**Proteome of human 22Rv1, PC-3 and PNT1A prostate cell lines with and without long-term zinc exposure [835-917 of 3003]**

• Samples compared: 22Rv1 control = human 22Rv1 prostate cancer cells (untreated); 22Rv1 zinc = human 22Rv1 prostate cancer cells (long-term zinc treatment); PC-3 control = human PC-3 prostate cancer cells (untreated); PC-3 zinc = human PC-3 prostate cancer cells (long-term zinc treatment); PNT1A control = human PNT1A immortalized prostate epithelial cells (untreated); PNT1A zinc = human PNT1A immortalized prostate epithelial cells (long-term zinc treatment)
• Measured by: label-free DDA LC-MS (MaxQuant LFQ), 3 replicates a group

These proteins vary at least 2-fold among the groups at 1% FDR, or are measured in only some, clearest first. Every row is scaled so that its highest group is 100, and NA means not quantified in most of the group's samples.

• ECI2 – Enoyl-CoA delta isomerase 2; 22Rv1 control = 57, 22Rv1 zinc = 58, PC-3 control = 100, PC-3 zinc = 20, PNT1A control = 16, PNT1A zinc = 22
• PSMF1 – Proteasome inhibitor PI31 subunit; 22Rv1 control = 24, 22Rv1 zinc = 26, PC-3 control = 100, PC-3 zinc = 73, PNT1A control = 81, PNT1A zinc = 74
• SDF2 – Stromal cell-derived factor 2; 22Rv1 control = 36, 22Rv1 zinc = 19, PC-3 control = 79, PC-3 zinc = 98, PNT1A control = 100, PNT1A zinc = 93
• FLOT2 – Flotillin-2; 22Rv1 control = 67, 22Rv1 zinc = 76, PC-3 control = 43, PC-3 zinc = 30, PNT1A control = 100, PNT1A zinc = 84
• FUT8 – Alpha-(1,6)-fucosyltransferase; 22Rv1 control = 8, 22Rv1 zinc = NA, PC-3 control = 100, PC-3 zinc = 12, PNT1A control = 35, PNT1A zinc = 7
• MYO5A – Unconventional myosin-Va; 22Rv1 control = 15, 22Rv1 zinc = 22, PC-3 control = 100, PC-3 zinc = 26, PNT1A control = 13, PNT1A zinc = 21
• NME3 – Nucleoside diphosphate kinase 3; 22Rv1 control = 90, 22Rv1 zinc = 100, PC-3 control = 24, PC-3 zinc = 30, PNT1A control = 28, PNT1A zinc = 25
• SPINT2 – Kunitz-type protease inhibitor 2; 22Rv1 control = 15, 22Rv1 zinc = 100, PC-3 control = 10, PC-3 zinc = 14, PNT1A control = NA, PNT1A zinc = NA
• L2HGDH – L-2-hydroxyglutarate dehydrogenase, mitochondrial; 22Rv1 control = 52, 22Rv1 zinc = 42, PC-3 control = 51, PC-3 zinc = 100, PNT1A control = 23, PNT1A zinc = 35
• RRP8 – Ribosomal RNA-processing protein 8; 22Rv1 control = 56, 22Rv1 zinc = 79, PC-3 control = 81, PC-3 zinc = 100, PNT1A control = 21, PNT1A zinc = 25
• WRNIP1 – ATPase WRNIP1; 22Rv1 control = 100, 22Rv1 zinc = 69, PC-3 control = 20, PC-3 zinc = 35, PNT1A control = 48, PNT1A zinc = 62
• MVB12A – Multivesicular body subunit 12A; 22Rv1 control = 14, 22Rv1 zinc = 15, PC-3 control = 100, PC-3 zinc = 73, PNT1A control = 36, PNT1A zinc = 35
• COPG2 – Coatomer subunit gamma-2; 22Rv1 control = 41, 22Rv1 zinc = 40, PC-3 control = 43, PC-3 zinc = 27, PNT1A control = 100, PNT1A zinc = 82
• USP5 – Ubiquitin carboxyl-terminal hydrolase 5; 22Rv1 control = 100, 22Rv1 zinc = 86, PC-3 control = 38, PC-3 zinc = 45, PNT1A control = 81, PNT1A zinc = 54
• CYRIB – CYFIP-related Rac1 interactor B; 22Rv1 control = 31, 22Rv1 zinc = 35, PC-3 control = 100, PC-3 zinc = 62, PNT1A control = 41, PNT1A zinc = 51
• GDAP1 – Ganglioside-induced differentiation-associated protein 1; 22Rv1 control = 69, 22Rv1 zinc = 19, PC-3 control = 100, PC-3 zinc = 31, PNT1A control = 43, PNT1A zinc = 35
• ZNG1A/ZNG1B/ZNG1E/… – Zinc-regulated GTPase metalloprotein activator 1A; 22Rv1 control = 97, 22Rv1 zinc = 100, PC-3 control = 36, PC-3 zinc = 23, PNT1A control = 44, PNT1A zinc = 31
• SLC35F2 – Solute carrier family 35 member F2; 22Rv1 control = NA, 22Rv1 zinc = 16, PC-3 control = 100, PC-3 zinc = 61, PNT1A control = NA, PNT1A zinc = NA
• ALDH1B1 – Aldehyde dehydrogenase X, mitochondrial; 22Rv1 control = 29, 22Rv1 zinc = 29, PC-3 control = 65, PC-3 zinc = 100, PNT1A control = 9, PNT1A zinc = 19
• PEPD – Xaa-Pro dipeptidase; 22Rv1 control = 29, 22Rv1 zinc = 41, PC-3 control = 100, PC-3 zinc = 62, PNT1A control = 68, PNT1A zinc = 76
• PARD3 – Partitioning defective 3 homolog; 22Rv1 control = 10, 22Rv1 zinc = 10, PC-3 control = 59, PC-3 zinc = 100, PNT1A control = 29, PNT1A zinc = 32
• TRAP1 – Heat shock protein 75 kDa, mitochondrial; 22Rv1 control = 73, 22Rv1 zinc = 100, PC-3 control = 53, PC-3 zinc = 48, PNT1A control = 29, PNT1A zinc = 46
• ACADS – Short-chain specific acyl-CoA dehydrogenase, mitochondrial; 22Rv1 control = 97, 22Rv1 zinc = 100, PC-3 control = 33, PC-3 zinc = 35, PNT1A control = 15, PNT1A zinc = 27
• LSM14A – Protein LSM14 homolog A; 22Rv1 control = 88, 22Rv1 zinc = 75, PC-3 control = 26, PC-3 zinc = 47, PNT1A control = 100, PNT1A zinc = 95
• DYNC1LI2 – Cytoplasmic dynein 1 light intermediate chain 2; 22Rv1 control = 29, 22Rv1 zinc = 35, PC-3 control = 95, PC-3 zinc = 100, PNT1A control = 88, PNT1A zinc = 83
• CBFB – Core-binding factor subunit beta; 22Rv1 control = 22, 22Rv1 zinc = 35, PC-3 control = 75, PC-3 zinc = 59, PNT1A control = 100, PNT1A zinc = 78
• TRIM59 – Tripartite motif-containing protein 59; 22Rv1 control = 79, 22Rv1 zinc = 100, PC-3 control = 27, PC-3 zinc = 35, PNT1A control = 25, PNT1A zinc = 20
• NME2 – Nucleoside diphosphate kinase B; 22Rv1 control = 50, 22Rv1 zinc = 47, PC-3 control = 100, PC-3 zinc = 57, PNT1A control = 30, PNT1A zinc = 35
• ALDOC – Fructose-bisphosphate aldolase C; 22Rv1 control = 100, 22Rv1 zinc = 54, PC-3 control = 33, PC-3 zinc = 39, PNT1A control = 28, PNT1A zinc = 17
• TPM1 – Tropomyosin alpha-1 chain; 22Rv1 control = 32, 22Rv1 zinc = 28, PC-3 control = 25, PC-3 zinc = 31, PNT1A control = 84, PNT1A zinc = 100
• DNAJC1 – DnaJ homolog subfamily C member 1; 22Rv1 control = 100, 22Rv1 zinc = 88, PC-3 control = 70, PC-3 zinc = 61, PNT1A control = 24, PNT1A zinc = 22
• HSD17B7 – 3-keto-steroid reductase/17-beta-hydroxysteroid dehydrogenase 7; 22Rv1 control = 100, 22Rv1 zinc = 40, PC-3 control = 7, PC-3 zinc = 21, PNT1A control = 23, PNT1A zinc = 26
• ADGRG6 – Adhesion G-protein coupled receptor G6; 22Rv1 control = NA, 22Rv1 zinc = NA, PC-3 control = 17, PC-3 zinc = NA, PNT1A control = 100, PNT1A zinc = 64
• FAM114A1 – Protein NOXP20; 22Rv1 control = 32, 22Rv1 zinc = 30, PC-3 control = 74, PC-3 zinc = 100, PNT1A control = 99, PNT1A zinc = 59
• SLC25A32 – Solute carrier family 25 member 32; 22Rv1 control = 22, 22Rv1 zinc = 21, PC-3 control = 100, PC-3 zinc = 81, PNT1A control = 23, PNT1A zinc = 18
• RNF20 – E3 ubiquitin-protein ligase BRE1A; 22Rv1 control = 100, 22Rv1 zinc = 53, PC-3 control = 28, PC-3 zinc = 23, PNT1A control = 67, PNT1A zinc = 78
• ARF6 – ADP-ribosylation factor 6; 22Rv1 control = 33, 22Rv1 zinc = 24, PC-3 control = 61, PC-3 zinc = 100, PNT1A control = 59, PNT1A zinc = 68
• ISOC2 – Isochorismatase domain-containing protein 2; 22Rv1 control = 94, 22Rv1 zinc = 100, PC-3 control = 59, PC-3 zinc = 63, PNT1A control = 14, PNT1A zinc = 18
• PPP4R1 – Serine/threonine-protein phosphatase 4 regulatory subunit 1; 22Rv1 control = 29, 22Rv1 zinc = 29, PC-3 control = 100, PC-3 zinc = 89, PNT1A control = 44, PNT1A zinc = 55
• ATP5PD – ATP synthase peripheral stalk subunit d, mitochondrial; 22Rv1 control = 81, 22Rv1 zinc = 100, PC-3 control = 49, PC-3 zinc = 61, PNT1A control = 36, PNT1A zinc = 34
• RER1 – Protein RER1; 22Rv1 control = 56, 22Rv1 zinc = 72, PC-3 control = 99, PC-3 zinc = 100, PNT1A control = 28, PNT1A zinc = 28
• PRDX6 – Peroxiredoxin-6; 22Rv1 control = 45, 22Rv1 zinc = 47, PC-3 control = 100, PC-3 zinc = 97, PNT1A control = 35, PNT1A zinc = 42
• ARID1A – AT-rich interactive domain-containing protein 1A; 22Rv1 control = 16, 22Rv1 zinc = NA, PC-3 control = 100, PC-3 zinc = 74, PNT1A control = 53, PNT1A zinc = 54
• OSGEPL1 – tRNA N6-adenosine threonylcarbamoyltransferase, mitochondrial; 22Rv1 control = 100, 22Rv1 zinc = 94, PC-3 control = 48, PC-3 zinc = 29, PNT1A control = 21, PNT1A zinc = 28
• RIOX2 – Ribosomal oxygenase 2; 22Rv1 control = 77, 22Rv1 zinc = 76, PC-3 control = 52, PC-3 zinc = 100, PNT1A control = 17, PNT1A zinc = 28
• SUN2 – SUN domain-containing protein 2; 22Rv1 control = 71, 22Rv1 zinc = 56, PC-3 control = 13, PC-3 zinc = 27, PNT1A control = 100, PNT1A zinc = 80
• SLC25A12 – Electrogenic aspartate/glutamate antiporter SLC25A12, mitochondrial; 22Rv1 control = 28, 22Rv1 zinc = 28, PC-3 control = 100, PC-3 zinc = 94, PNT1A control = 74, PNT1A zinc = 72
• DYNC1I2 – Cytoplasmic dynein 1 intermediate chain 2; 22Rv1 control = 39, 22Rv1 zinc = 32, PC-3 control = 94, PC-3 zinc = 100, PNT1A control = 59, PNT1A zinc = 63
• PRKRA – Interferon-inducible double-stranded RNA-dependent protein kinase activator A; 22Rv1 control = 39, 22Rv1 zinc = 27, PC-3 control = 77, PC-3 zinc = 77, PNT1A control = 100, PNT1A zinc = 79
• TMEM165 – Putative divalent cation/proton antiporter TMEM165; 22Rv1 control = 18, 22Rv1 zinc = 31, PC-3 control = 72, PC-3 zinc = 100, PNT1A control = 81, PNT1A zinc = 57
• CAPN7 – Calpain-7; 22Rv1 control = 90, 22Rv1 zinc = 100, PC-3 control = 74, PC-3 zinc = 47, PNT1A control = 22, PNT1A zinc = 22
• SCARB1 – Scavenger receptor class B member 1; 22Rv1 control = 100, 22Rv1 zinc = 90, PC-3 control = NA, PC-3 zinc = 42, PNT1A control = 12, PNT1A zinc = 20
• BPHL – Serine hydrolase BPHL; 22Rv1 control = 97, 22Rv1 zinc = 100, PC-3 control = 42, PC-3 zinc = 45, PNT1A control = 22, PNT1A zinc = 29
• HDLBP – Vigilin; 22Rv1 control = 41, 22Rv1 zinc = 33, PC-3 control = 64, PC-3 zinc = 54, PNT1A control = 95, PNT1A zinc = 100
• DDX19B – ATP-dependent RNA helicase DDX19B; 22Rv1 control = 34, 22Rv1 zinc = 34, PC-3 control = 92, PC-3 zinc = 67, PNT1A control = 100, PNT1A zinc = 95
• CSRP1 – Cysteine and glycine-rich protein 1; 22Rv1 control = 22, 22Rv1 zinc = 37, PC-3 control = 34, PC-3 zinc = 47, PNT1A control = 60, PNT1A zinc = 100
• AURKA – Aurora kinase A; 22Rv1 control = 4, 22Rv1 zinc = NA, PC-3 control = NA, PC-3 zinc = 11, PNT1A control = 33, PNT1A zinc = 100
• IARS1 – Isoleucine--tRNA ligase, cytoplasmic; 22Rv1 control = 76, 22Rv1 zinc = 100, PC-3 control = 85, PC-3 zinc = 90, PNT1A control = 36, PNT1A zinc = 39
• EIF5 – Eukaryotic translation initiation factor 5; 22Rv1 control = 30, 22Rv1 zinc = 34, PC-3 control = 100, PC-3 zinc = 93, PNT1A control = 48, PNT1A zinc = 48
• SYNJ2BP – Synaptojanin-2-binding protein; 22Rv1 control = 31, 22Rv1 zinc = 28, PC-3 control = 91, PC-3 zinc = 100, PNT1A control = 70, PNT1A zinc = 48
• EIF2S3/EIF2S3B – Eukaryotic translation initiation factor 2 subunit 3; 22Rv1 control = 36, 22Rv1 zinc = 41, PC-3 control = 94, PC-3 zinc = 100, PNT1A control = 53, PNT1A zinc = 54
• SEPTIN8 – Septin-8; 22Rv1 control = 49, 22Rv1 zinc = 43, PC-3 control = 32, PC-3 zinc = 36, PNT1A control = 91, PNT1A zinc = 100
• UBE2V2 – Ubiquitin-conjugating enzyme E2 variant 2; 22Rv1 control = 45, 22Rv1 zinc = 51, PC-3 control = 21, PC-3 zinc = 100, PNT1A control = 31, PNT1A zinc = 21
• LGALS8 – Galectin-8; 22Rv1 control = 88, 22Rv1 zinc = 100, PC-3 control = 16, PC-3 zinc = 55, PNT1A control = 54, PNT1A zinc = 28
• NUDT2 – Bis(5'-nucleosyl)-tetraphosphatase [asymmetrical]; 22Rv1 control = 75, 22Rv1 zinc = 100, PC-3 control = 92, PC-3 zinc = 72, PNT1A control = 23, PNT1A zinc = 38
• CASP6 – Caspase-6; 22Rv1 control = 76, 22Rv1 zinc = 100, PC-3 control = 30, PC-3 zinc = 52, PNT1A control = 47, PNT1A zinc = 21
• TBCE – Tubulin-specific chaperone E; 22Rv1 control = 75, 22Rv1 zinc = 79, PC-3 control = 42, PC-3 zinc = 23, PNT1A control = 93, PNT1A zinc = 100
• S100P – Protein S100-P; 22Rv1 control = 27, 22Rv1 zinc = 5, PC-3 control = 53, PC-3 zinc = 100, PNT1A control = NA, PNT1A zinc = NA
• EPS8L1 – Epidermal growth factor receptor kinase substrate 8-like protein 1; 22Rv1 control = 56, 22Rv1 zinc = 35, PC-3 control = NA, PC-3 zinc = 100, PNT1A control = NA, PNT1A zinc = 15
• GINS3 – DNA replication complex GINS protein PSF3; 22Rv1 control = 51, 22Rv1 zinc = 38, PC-3 control = 13, PC-3 zinc = 20, PNT1A control = 100, PNT1A zinc = 87
• VMA12 – Vacuolar ATPase assembly protein VMA12; 22Rv1 control = 31, 22Rv1 zinc = 26, PC-3 control = 42, PC-3 zinc = 100, PNT1A control = 22, PNT1A zinc = 13
• NPEPPS – Puromycin-sensitive aminopeptidase; 22Rv1 control = 36, 22Rv1 zinc = 35, PC-3 control = 100, PC-3 zinc = 49, PNT1A control = 59, PNT1A zinc = 48
• ATP5MG – ATP synthase F(0) complex subunit g, mitochondrial; 22Rv1 control = 89, 22Rv1 zinc = 100, PC-3 control = 53, PC-3 zinc = 53, PNT1A control = 33, PNT1A zinc = 36
• NLN – Neurolysin, mitochondrial; 22Rv1 control = 83, 22Rv1 zinc = 100, PC-3 control = 25, PC-3 zinc = 25, PNT1A control = 28, PNT1A zinc = 43
• TMX3 – Protein disulfide-isomerase TMX3; 22Rv1 control = 62, 22Rv1 zinc = 59, PC-3 control = 100, PC-3 zinc = 67, PNT1A control = 25, PNT1A zinc = 38
• TFAP2A – Transcription factor AP-2-alpha; 22Rv1 control = 100, 22Rv1 zinc = 86, PC-3 control = 21, PC-3 zinc = 32, PNT1A control = 21, PNT1A zinc = 34
• KIF1A – Kinesin-like protein KIF1A; 22Rv1 control = 97, 22Rv1 zinc = 100, PC-3 control = 14, PC-3 zinc = 18, PNT1A control = 14, PNT1A zinc = 21
• QDPR – Dihydropteridine reductase; 22Rv1 control = 22, 22Rv1 zinc = 47, PC-3 control = 83, PC-3 zinc = 87, PNT1A control = 86, PNT1A zinc = 100
• MTIF2 – Translation initiation factor IF-2, mitochondrial; 22Rv1 control = 19, 22Rv1 zinc = 30, PC-3 control = 74, PC-3 zinc = 100, PNT1A control = 63, PNT1A zinc = 67
• BIN1 – Myc box-dependent-interacting protein 1; 22Rv1 control = 9, 22Rv1 zinc = NA, PC-3 control = 44, PC-3 zinc = 48, PNT1A control = 100, PNT1A zinc = 82
• RCC1 – Regulator of chromosome condensation; 22Rv1 control = 95, 22Rv1 zinc = 100, PC-3 control = 80, PC-3 zinc = 88, PNT1A control = 36, PNT1A zinc = 41
• SGPL1 – Sphingosine-1-phosphate lyase 1; 22Rv1 control = 27, 22Rv1 zinc = 31, PC-3 control = 55, PC-3 zinc = 100, PNT1A control = 45, PNT1A zinc = 49
• MYH9 – Myosin-9; 22Rv1 control = 28, 22Rv1 zinc = 30, PC-3 control = 45, PC-3 zinc = 62, PNT1A control = 89, PNT1A zinc = 100